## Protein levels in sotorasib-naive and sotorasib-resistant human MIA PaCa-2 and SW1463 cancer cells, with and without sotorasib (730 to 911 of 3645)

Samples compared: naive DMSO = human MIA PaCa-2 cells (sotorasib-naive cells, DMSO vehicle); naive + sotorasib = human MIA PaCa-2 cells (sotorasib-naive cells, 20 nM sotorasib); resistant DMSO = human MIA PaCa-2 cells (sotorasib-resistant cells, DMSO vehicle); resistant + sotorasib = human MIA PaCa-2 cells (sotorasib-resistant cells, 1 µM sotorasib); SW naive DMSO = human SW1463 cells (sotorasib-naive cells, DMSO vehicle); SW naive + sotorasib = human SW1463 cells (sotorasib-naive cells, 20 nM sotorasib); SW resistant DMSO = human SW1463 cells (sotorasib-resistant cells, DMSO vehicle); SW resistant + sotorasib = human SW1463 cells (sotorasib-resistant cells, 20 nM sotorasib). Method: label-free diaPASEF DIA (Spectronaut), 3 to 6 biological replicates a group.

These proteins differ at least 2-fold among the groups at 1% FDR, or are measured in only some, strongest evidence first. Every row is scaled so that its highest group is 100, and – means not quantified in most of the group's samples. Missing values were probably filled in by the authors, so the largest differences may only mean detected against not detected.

| gene | protein | naive DMSO | naive + sotorasib | resistant DMSO | resistant + sotorasib | SW naive DMSO | SW naive + sotorasib | SW resistant DMSO | SW resistant + sotorasib |
| --- | --- | --- | --- | --- | --- | --- | --- | --- | --- |
| GRB7 | Growth factor receptor-bound protein 7 | 22 | 21 | 22 | 21 | 88 | 83 | 85 | 100 |
| RAB9A | Ras-related protein Rab-9A | 79 | 72 | 70 | 100 | 16 | 15 | 19 | 20 |
| RIPK3 | Receptor-interacting serine/threonine-protein kinase 3 | 20 | 19 | 18 | 19 | 95 | 96 | 100 | 92 |
| ZDHHC13 | Palmitoyltransferase ZDHHC13 | 14 | 19 | 15 | 23 | 86 | 55 | 100 | 93 |
| MCM6 | DNA replication licensing factor MCM6 | 100 | 70 | 93 | 58 | 30 | 30 | 28 | 28 |
| GGT7 | Glutathione hydrolase 7 | 9 | 9 | 9 | 11 | 27 | 100 | 26 | 28 |
| MB21D2 | Nucleotidyltransferase MB21D2 | 50 | 76 | 58 | 100 | 19 | 17 | 16 | 20 |
| STING1 | Stimulator of interferon genes protein | 23 | 19 | 23 | 22 | 35 | 33 | 92 | 100 |
| CD47 | Leukocyte surface antigen CD47 | 21 | 19 | 23 | 23 | 55 | 87 | 88 | 100 |
| PTPRD | Receptor-type tyrosine-protein phosphatase delta | 23 | 100 | 25 | 87 | 14 | 15 | 14 | 15 |
| PRCP | Lysosomal Pro-X carboxypeptidase | 53 | 59 | 56 | 100 | 15 | 51 | 11 | 17 |
| GTF2I | General transcription factor II-I | 85 | 100 | 80 | 88 | 35 | 38 | 31 | 35 |
| ENOSF1 | Mitochondrial enolase superfamily member 1 | 24 | 30 | 21 | 23 | 100 | 61 | 91 | 100 |
| PGM1 | Phosphoglucomutase-1 | 5 | 11 | 5 | 12 | 13 | 100 | 14 | 15 |
| ACAD11 | Acyl-CoA dehydrogenase family member 11 | 53 | 72 | 50 | 100 | 26 | 23 | 19 | 21 |
| GJB1 | Gap junction beta-1 protein | 8 | 7 | 8 | 6 | 38 | 100 | 34 | 26 |
| NOP53 | Ribosome biogenesis protein NOP53 | 96 | 49 | 100 | 39 | 16 | 14 | 23 | 14 |
| HSP90B1 | Endoplasmin | 25 | 20 | 22 | 25 | 76 | 100 | 60 | 76 |
| CDCA3 | Cell division cycle-associated protein 3 | 20 | 10 | 100 | 13 | 10 | 21 | 17 | 12 |
| CTSL | Procathepsin L | 52 | 52 | 97 | 100 | 14 | 18 | 16 | 14 |
| 003 |  | 25 | 12 | 14 | 12 | 78 | 94 | 97 | 100 |
| RTN4 | Reticulon-4 | 99 | 74 | 99 | 100 | 18 | 31 | 27 | 24 |
| PDZD11 | PDZ domain-containing protein 11 | 9 | 18 | 13 | 16 | 91 | 65 | 88 | 100 |
| CHPF2 | Chondroitin sulfate glucuronyltransferase | 41 | 41 | 45 | 100 | 15 | 16 | 19 | 17 |
| TAGLN | Transgelin | 20 | 46 | 25 | 100 | 12 | 13 | 14 | 12 |
| PRDX5 | Peroxiredoxin-5, mitochondrial | 15 | 22 | 12 | 28 | 37 | 100 | 45 | 55 |
| MIEN1 | Migration and invasion enhancer 1 | 13 | 28 | 8 | 22 | 51 | 100 | 59 | 55 |
| RNASET2 | Ribonuclease T2 | 15 | 24 | 16 | 25 | 52 | 68 | 100 | 58 |
| PHYKPL | 5-phosphohydroxy-L-lysine phospho-lyase | 9 | 20 | 10 | 23 | 28 | 100 | 32 | 27 |
| NKAP | NF-kappa-B-activating protein | 100 | 72 | 94 | 63 | 26 | 17 | 25 | 21 |
| PREP | Prolyl endopeptidase | 22 | 27 | 18 | 24 | 100 | 94 | 77 | 77 |
| PIP4K2C | Phosphatidylinositol 5-phosphate 4-kinase type-2 gamma | 20 | 25 | 22 | 29 | 100 | 67 | 82 | 96 |
| GSTA4 | Glutathione S-transferase A4 | 17 | 90 | 19 | 100 | 11 | 10 | 8 | 12 |
| TNS3 | Tensin-3 | 52 | 94 | 45 | 100 | 22 | 25 | 20 | 20 |
| STARD4 | StAR-related lipid transfer protein 4 | 16 | 16 | 18 | 19 | 100 | 40 | 83 | 94 |
| ERCC5 | DNA excision repair protein ERCC-5 | 28 | 30 | 26 | 30 | 92 | 100 | 73 | 75 |
| BACE2 | Beta-secretase 2 | 24 | 16 | 22 | 13 | 60 | 47 | 74 | 100 |
| ARFGEF3 | Brefeldin A-inhibited guanine nucleotide-exchange protein 3 | 35 | 26 | 34 | 27 | 92 | 71 | 100 | 96 |
| DEPTOR | DEP domain-containing mTOR-interacting protein | 21 | 18 | 18 | 20 | 97 | 58 | 61 | 100 |
| RAB23 | Ras-related protein Rab-23 | 77 | 67 | 76 | 100 | 26 | 23 | 25 | 23 |
| FAH | Fumarylacetoacetase | 5 | 11 | 6 | 11 | 19 | 100 | 20 | 19 |
| RNF138 | E3 ubiquitin-protein ligase RNF138 | 90 | 63 | 100 | 36 | 17 | 18 | 18 | 16 |
| HOOK3 | Protein Hook homolog 3 | 55 | 76 | 60 | 100 | 15 | 19 | 25 | 22 |
| EPB41L2 | Band 4.1-like protein 2 | 38 | 28 | 35 | 28 | 94 | 100 | 78 | 74 |
| YBX2 | Y-box-binding protein 2 | 19 | 21 | 19 | 24 | 100 | 81 | 64 | 87 |
| RNASEH2C | Ribonuclease H2 subunit C | 28 | 25 | 24 | 14 | 100 | 92 | 89 | 83 |
| LYZ | Lysozyme C | 17 | 12 | 16 | 13 | 36 | 61 | 100 | 67 |
| GRK2 | Beta-adrenergic receptor kinase 1 | 26 | 26 | 22 | 22 | 94 | 41 | 100 | 86 |
| PLTP | Phospholipid transfer protein | 18 | 26 | 17 | 33 | 100 | 46 | 57 | 79 |
| TREX1 | Three-prime repair exonuclease 1 | 69 | 59 | 71 | 100 | 12 | 16 | 13 | 17 |
| CST3 | Cystatin-C | 21 | 20 | 20 | 22 | 58 | 100 | 89 | 75 |
| FAM83H | Family with sequence similarity 83 member H | 25 | 24 | 34 | 29 | 100 | 70 | 92 | 79 |
| AP2A1 | AP-2 complex subunit alpha-1 | 84 | 85 | 81 | 100 | 29 | 27 | 32 | 30 |
| SUN2 | SUN domain-containing protein 2 | 63 | 51 | 100 | 56 | 22 | 29 | 19 | 19 |
| CYB5R1 | NADH-cytochrome b5 reductase 1 | 37 | 60 | 42 | 100 | 23 | 26 | 20 | 27 |
| ERLIN1 | Erlin-1 | 88 | 68 | 100 | 98 | 29 | 31 | 27 | 30 |
| RDH10 | Retinol dehydrogenase 10 | 14 | 19 | 18 | 36 | 63 | 48 | 100 | 98 |
| ALDH1A1 | Aldehyde dehydrogenase 1A1 | 26 | 74 | 32 | 100 | 13 | 35 | 12 | 13 |
| TRA2A | Transformer-2 protein homolog alpha | 100 | 69 | 83 | 66 | 21 | 22 | 20 | 23 |
| SFT2D3 | Vesicle transport protein SFT2C | 78 | 62 | 74 | 100 | 24 | 23 | 21 | 17 |
| TCIRG1 | V-type proton ATPase 116 kDa subunit a 3 | 17 | 23 | 25 | 100 | 13 | 15 | 14 | 13 |
| KLK10 | Kallikrein-10 | 12 | 14 | 12 | 14 | 27 | 33 | 50 | 100 |
| ARAP1 | Arf-GAP with Rho-GAP domain, ANK repeat and PH domain-containing protein 1 | 21 | 29 | 21 | 34 | 81 | 62 | 93 | 100 |
| DHRS11 | Dehydrogenase/reductase SDR family member 11 | 16 | 27 | 18 | 29 | 70 | 100 | 77 | 78 |
| OCLN | Occludin | 11 | 7 | 9 | 10 | 23 | 100 | 29 | 29 |
| NIT2 | Omega-amidase NIT2 | 7 | 11 | 6 | 13 | 18 | 100 | 16 | 18 |
| VPS36 | Vacuolar protein-sorting-associated protein 36 | 21 | 28 | 23 | 27 | 100 | 82 | 83 | 93 |
| SPINK1 | Serine protease inhibitor Kazal-type 1 | 7 | 9 | 6 | 7 | 20 | 100 | 13 | 13 |
| TMEM63A | Mechanosensitive cation channel TMEM63A | 19 | 29 | 25 | 34 | 83 | 98 | 80 | 100 |
| PRNP | Major prion protein | 100 | 21 | 67 | 22 | 17 | 12 | 16 | 18 |
| PKN1 | Serine/threonine-protein kinase N1 | 54 | 100 | 36 | 73 | 19 | 23 | 17 | 18 |
| RPL22 | Large ribosomal subunit protein eL22 | 100 | 64 | 94 | 45 | 11 | 21 | 22 | 22 |
| CNPY2 | Protein canopy homolog 2 | 23 | 18 | 16 | 21 | 55 | 100 | 45 | 47 |
| NIPA1 | Magnesium transporter NIPA1 | 77 | 89 | 75 | 100 | 22 | 16 | 26 | 22 |
| CYBRD1 | Plasma membrane ascorbate-dependent reductase CYBRD1 | 47 | 100 | 60 | 84 | 20 | 23 | 19 | 17 |
| FCSK | L-fucose kinase | 20 | 42 | 21 | 43 | 94 | 92 | 83 | 100 |
| MYD88 | Myeloid differentiation primary response protein MyD88 | 14 | 31 | 16 | 27 | 92 | 77 | 96 | 100 |
| HLA-C | HLA class I histocompatibility antigen, C alpha chain | 21 | 30 | 24 | 49 | 65 | 67 | 73 | 100 |
| ESS2 | Splicing factor ESS-2 homolog | 80 | 55 | 100 | 44 | 23 | 34 | 27 | 19 |
| SLC25A16 | Solute carrier family 25 member 16 | 43 | 53 | 48 | 100 | 9 | 14 | 11 | 13 |
| HEBP1 | Heme-binding protein 1 | 52 | 76 | 66 | 100 | 19 | 32 | 22 | 22 |
| SPG7 | Mitochondrial inner membrane m-AAA protease component paraplegin | 72 | 87 | 70 | 100 | 21 | 22 | 23 | 27 |
| LDHD | Probable D-lactate dehydrogenase, mitochondrial | 10 | 41 | 13 | 100 | 12 | 10 | 9 | 10 |
| PCYOX1L | Prenylcysteine oxidase 1-like | 58 | 96 | 72 | 100 | 21 | 19 | 24 | 26 |
| STEAP2 | Metalloreductase STEAP2 | 17 | 10 | 18 | 11 | 12 | 20 | 40 | 100 |
| RAB31 | Ras-related protein Rab-31 | 30 | 32 | 47 | 100 | 12 | 13 | 13 | 12 |
| NFAT5 | Nuclear factor of activated T-cells 5 | 99 | 58 | 100 | 65 | 22 | 27 | 29 | 24 |
| RBM4 | RNA-binding protein 4 | 100 | 62 | 94 | 66 | 24 | 23 | 22 | 21 |
| JPH1 | Junctophilin-1 | 23 | 29 | 22 | 29 | 100 | 44 | 86 | 100 |
| TPX2 | Targeting protein for Xklp2 | 74 | 22 | 100 | 16 | 21 | 18 | 28 | 21 |
| CUEDC1 | CUE domain-containing protein 1 | 36 | 49 | 61 | 100 | 14 | 14 | 16 | 13 |
| STAT6 | Signal transducer and activator of transcription 6 | 23 | 35 | 22 | 45 | 99 | 100 | 85 | 100 |
| ATRN | Attractin | 49 | 68 | 60 | 100 | 14 | 34 | 20 | 23 |
| VDAC3 | Non-selective voltage-gated ion channel VDAC3 | 87 | 79 | 83 | 100 | 21 | 28 | 20 | 24 |
| EPS8L1 | Epidermal growth factor receptor kinase substrate 8-like protein 1 | 27 | 18 | 27 | 21 | 42 | 41 | 100 | 83 |
| MCRIP1 | Mapk-regulated corepressor-interacting protein 1 | 55 | 64 | 94 | 100 | 10 | 43 | 20 | 10 |
| HLA-B | HLA class I histocompatibility antigen, B alpha chain | 22 | 24 | 27 | 31 | 46 | 64 | 74 | 100 |
| MARCKS | Myristoylated alanine-rich C-kinase substrate | 23 | 20 | 22 | 20 | 100 | 77 | 70 | 59 |
| RBM3 | RNA-binding protein 3 | 67 | 56 | 100 | 63 | 25 | 20 | 23 | 16 |
| STEAP4 | Metalloreductase STEAP4 | 18 | 13 | 17 | 19 | 19 | 17 | 51 | 100 |
| ANO10 | Anoctamin-10 | 16 | 23 | 21 | 31 | 84 | 49 | 88 | 100 |
| DFFB | DNA fragmentation factor subunit beta | 19 | 26 | 18 | 20 | 100 | 56 | 88 | 92 |
| ITGA1 | Integrin alpha-1 | 27 | 23 | 27 | 26 | 66 | 100 | 42 | 57 |
| TPPP | Tubulin polymerization-promoting protein | 17 | 26 | 20 | 26 | 85 | 73 | 100 | 80 |
| GSTM1 | Glutathione S-transferase Mu 1 | 33 | 100 | 24 | 59 | 17 | 15 | 14 | 15 |
| CLU | Clusterin | 13 | 36 | 13 | 100 | 11 | 12 | 11 | 13 |
| MAD2L2 | Mitotic spindle assembly checkpoint protein MAD2B | 100 | 33 | 81 | 39 | 19 | 15 | 17 | 17 |
| AVL9 | Late secretory pathway protein AVL9 homolog | 34 | 31 | 29 | 27 | 83 | 78 | 68 | 100 |
| LYPLA1 | Acyl-protein thioesterase 1 | 21 | 29 | 20 | 27 | 84 | 74 | 94 | 100 |
| UBIAD1 | UbiA prenyltransferase domain-containing protein 1 | 98 | 61 | 100 | 74 | 11 | 11 | 23 | 12 |
| GINS4 | DNA replication complex GINS protein SLD5 | 82 | 65 | 100 | 47 | 25 | 24 | 26 | 19 |
| CCNB2 | G2/mitotic-specific cyclin-B2 | 93 | 32 | 100 | 22 | 23 | 18 | 25 | 23 |
| CORO2A | Coronin-2A | 19 | 25 | 21 | 32 | 92 | 55 | 95 | 100 |
| KPNA2 | Importin subunit alpha-1 | 100 | 40 | 100 | 38 | 23 | 17 | 24 | 21 |
| SEL1L3 | Protein sel-1 homolog 3 | 23 | 24 | 20 | 21 | 100 | 52 | 84 | 93 |
| SEL1L | Protein sel-1 homolog 1 | 26 | 31 | 27 | 36 | 92 | 100 | 87 | 90 |
| TST | Thiosulfate sulfurtransferase | 22 | 35 | 24 | 55 | 95 | 100 | 74 | 86 |
| ARID1A | AT-rich interactive domain-containing protein 1A | 27 | 29 | 26 | 30 | 93 | 85 | 100 | 98 |
| RPS6KA1 | Ribosomal protein S6 kinase alpha-1 | 25 | 35 | 24 | 29 | 86 | 76 | 88 | 100 |
| TMPRSS4 | Transmembrane protease serine 4 | 26 | 18 | 26 | 23 | 67 | 95 | 100 | 92 |
| RNF31 | E3 ubiquitin-protein ligase RNF31 | 21 | 35 | 22 | 38 | 100 | 68 | 84 | 80 |
| PAFAH2 | Platelet-activating factor acetylhydrolase 2, cytoplasmic | 23 | 31 | 24 | 34 | 77 | 67 | 84 | 100 |
| ARFGEF1 | Brefeldin A-inhibited guanine nucleotide-exchange protein 1 | 26 | 32 | 26 | 30 | 100 | 62 | 95 | 100 |
| PBXIP1 | Pre-B-cell leukemia transcription factor-interacting protein 1 | 20 | 63 | 23 | 100 | 18 | 39 | 25 | 24 |
| WDR76 | WD repeat-containing protein 76 | 76 | 21 | 100 | 21 | 18 | 22 | 24 | 18 |
| FCF1 | rRNA-processing protein FCF1 homolog | 91 | 100 | 76 | 66 | 12 | 9 | 11 | 13 |
| ICOSLG | ICOS ligand | 18 | 11 | 20 | 11 | 74 | 100 | 75 | 58 |
| OSBPL1A | Oxysterol-binding protein-related protein 1 | 49 | 100 | 64 | 100 | 26 | 26 | 23 | 24 |
| DIPK2A | Divergent protein kinase domain 2A | 20 | 15 | 20 | 16 | 90 | 74 | 90 | 100 |
| NUMBL | Numb-like protein | 33 | 57 | 43 | 100 | 15 | 24 | 17 | 14 |
| SLC20A1 | Sodium-dependent phosphate transporter 1 | 100 | 23 | 80 | 21 | 18 | 15 | 29 | 29 |
| FUT11 | GDP-fucose protein O-fucosyltransferase 4 | 42 | 24 | 60 | 100 | 9 | 8 | 7 | 6 |
| ITPRIP | Inositol 1,4,5-trisphosphate receptor-interacting protein | 99 | 35 | 100 | 35 | 15 | 16 | 17 | 17 |
| SLC46A3 | Lysosomal proton-coupled steroid conjugate and bile acid symporter SLC46A3 | 11 | 29 | 14 | 10 | 72 | 63 | 65 | 100 |
| IYD | Iodotyrosine deiodinase 1 | 9 | 11 | 9 | 11 | 55 | 41 | 57 | 100 |
| SPINT2 | Kunitz-type protease inhibitor 2 | 14 | 13 | 14 | 15 | 37 | 59 | 66 | 100 |
| NAA16 | N-alpha-acetyltransferase 16, NatA auxiliary subunit | 24 | 28 | 21 | 27 | 81 | 64 | 92 | 100 |
| ERGIC1 | Endoplasmic reticulum-Golgi intermediate compartment protein 1 | 29 | 38 | 31 | 47 | 95 | 97 | 87 | 100 |
| ARMC9 | LisH domain-containing protein ARMC9 | 20 | 43 | 18 | 100 | 13 | 13 | 12 | 13 |
| RTKN | Rhotekin | 21 | 19 | 19 | 21 | 84 | 42 | 88 | 100 |
| SSH3 | Protein phosphatase Slingshot homolog 3 | 19 | 32 | 19 | 40 | 84 | 88 | 89 | 100 |
| EPHX2 | Bifunctional epoxide hydrolase 2 | 25 | 37 | 27 | 44 | 100 | 81 | 79 | 91 |
| SMPDL3A | Cyclic GMP-AMP phosphodiesterase SMPDL3A | 4 | 3 | 4 | 4 | 8 | 100 | 7 | 8 |
| NDRG1 | Protein NDRG1 | 19 | 20 | 18 | 23 | 59 | 77 | 53 | 100 |
| LMF2 | Lipase maturation factor 2 | 57 | 66 | 67 | 100 | 22 | 17 | 22 | 23 |
| STARD13 | StAR related lipid transfer domain containing 13 | 24 | 22 | 21 | 24 | 100 | 41 | 93 | 67 |
| MROH1 | Maestro heat-like repeat-containing protein family member 1 | 22 | 25 | 22 | 35 | 62 | 61 | 73 | 100 |
| CYB561 | Transmembrane ascorbate-dependent reductase CYB561 | 21 | 21 | 14 | 8 | 65 | 100 | 63 | 79 |
| DENND5B | DENN domain-containing protein 5B | 32 | 100 | 29 | 81 | 19 | 17 | 18 | 18 |
| DOCK11 | Dedicator of cytokinesis protein 11 | 51 | 100 | 37 | 66 | 18 | 18 | 17 | 17 |
| MRC2 | C-type mannose receptor 2 | 23 | 44 | 31 | 100 | 19 | 20 | 17 | 19 |
| IRF2BP2 | Interferon regulatory factor 2-binding protein 2 | 44 | 24 | 38 | 18 | 83 | 100 | 99 | 72 |
| CCDC9B | Coiled-coil domain-containing protein 9B | 65 | 53 | 100 | 77 | 18 | 28 | 24 | 22 |
| STK24 | Serine/threonine-protein kinase 24 | 33 | 31 | 30 | 30 | 87 | 100 | 100 | 94 |
| PHF19 | PHD finger protein 19 | 83 | 30 | 100 | 17 | 18 | 18 | 24 | 19 |
| ARG2 | Arginase-2, mitochondrial | 19 | 14 | 17 | 16 | 100 | 66 | 49 | 45 |
| SYT1 | Synaptotagmin-1 | 71 | 62 | 68 | 100 | 18 | 14 | 13 | 13 |
| MAK16 | Protein MAK16 homolog | 100 | 65 | 72 | 62 | 19 | 18 | 21 | 23 |
| SIPA1 | Signal-induced proliferation-associated protein 1 | 62 | 100 | 65 | 74 | 18 | 17 | 20 | 15 |
| ENDOG | Endonuclease G, mitochondrial | 54 | 60 | 63 | 100 | 15 | 18 | 19 | 18 |
| MCM3 | DNA replication licensing factor MCM3 | 100 | 73 | 94 | 64 | 37 | 34 | 34 | 34 |
| RBFOX2 | RNA binding protein fox-1 homolog 2 | 83 | 54 | 100 | 50 | 22 | 27 | 24 | 18 |
| PTPRS | Receptor-type tyrosine-protein phosphatase S | 21 | 68 | 23 | 100 | 15 | 17 | 15 | 14 |
| PEX13 | Peroxisomal membrane protein PEX13 | 78 | 70 | 93 | 100 | 22 | 14 | 18 | 22 |
| ACP6 | Lysophosphatidic acid phosphatase type 6 | 17 | 28 | 17 | 28 | 60 | 100 | 60 | 70 |
| TOR1A | Torsin-1A | 88 | 79 | 100 | 81 | 27 | 22 | 24 | 26 |
| PLSCR1 | Phospholipid scramblase 1 | 5 | 8 | 5 | 7 | 63 | 17 | 95 | 100 |
| GGCT | Gamma-glutamylcyclotransferase | 6 | 8 | 5 | 6 | 11 | 100 | 11 | 14 |
| RNPEP | Aminopeptidase B | 24 | 32 | 21 | 29 | 100 | 98 | 92 | 95 |
| PHLDA2 | Pleckstrin homology-like domain family A member 2 | 51 | 21 | 41 | 22 | 100 | 40 | 98 | 75 |
| DEF6 | Differentially expressed in FDCP 6 homolog | 100 | 78 | 100 | 61 | 29 | 32 | 25 | 25 |
| KLC4 | Kinesin light chain 4 | 27 | 32 | 26 | 34 | 98 | 100 | 84 | 95 |
| KIF22 | Kinesin-like protein KIF22 | 86 | 26 | 100 | 16 | 22 | 12 | 23 | 24 |
| ERCC2 | General transcription and DNA repair factor IIH helicase subunit XPD | 100 | 79 | 98 | 85 | 32 | 24 | 30 | 31 |
| AFAP1 | Actin filament-associated protein 1 | 65 | 32 | 100 | 34 | 19 | 19 | 28 | 25 |
| SUV39H1 | Histone-lysine N-methyltransferase SUV39H1 | 90 | 22 | 100 | 18 | 11 | 14 | 12 | 13 |
| ADAM10 | Disintegrin and metalloproteinase domain-containing protein 10 | 48 | 65 | 56 | 100 | 17 | 27 | 18 | 19 |
| CIAO2A | Cytosolic iron-sulfur assembly component 2A | 27 | 30 | 26 | 24 | 67 | 100 | 65 | 65 |
| THAP4 | Peroxynitrite isomerase THAP4 | 88 | 42 | 100 | 29 | 24 | 24 | 23 | 19 |
| ALDH7A1 | Alpha-aminoadipic semialdehyde dehydrogenase | 50 | 75 | 61 | 100 | 12 | 14 | 10 | 12 |
| NAGLU | Alpha-N-acetylglucosaminidase | 7 | 11 | 8 | 16 | 18 | 100 | 18 | 20 |
| NRM | Nurim | 100 | 65 | 92 | 94 | 20 | 20 | 17 | 18 |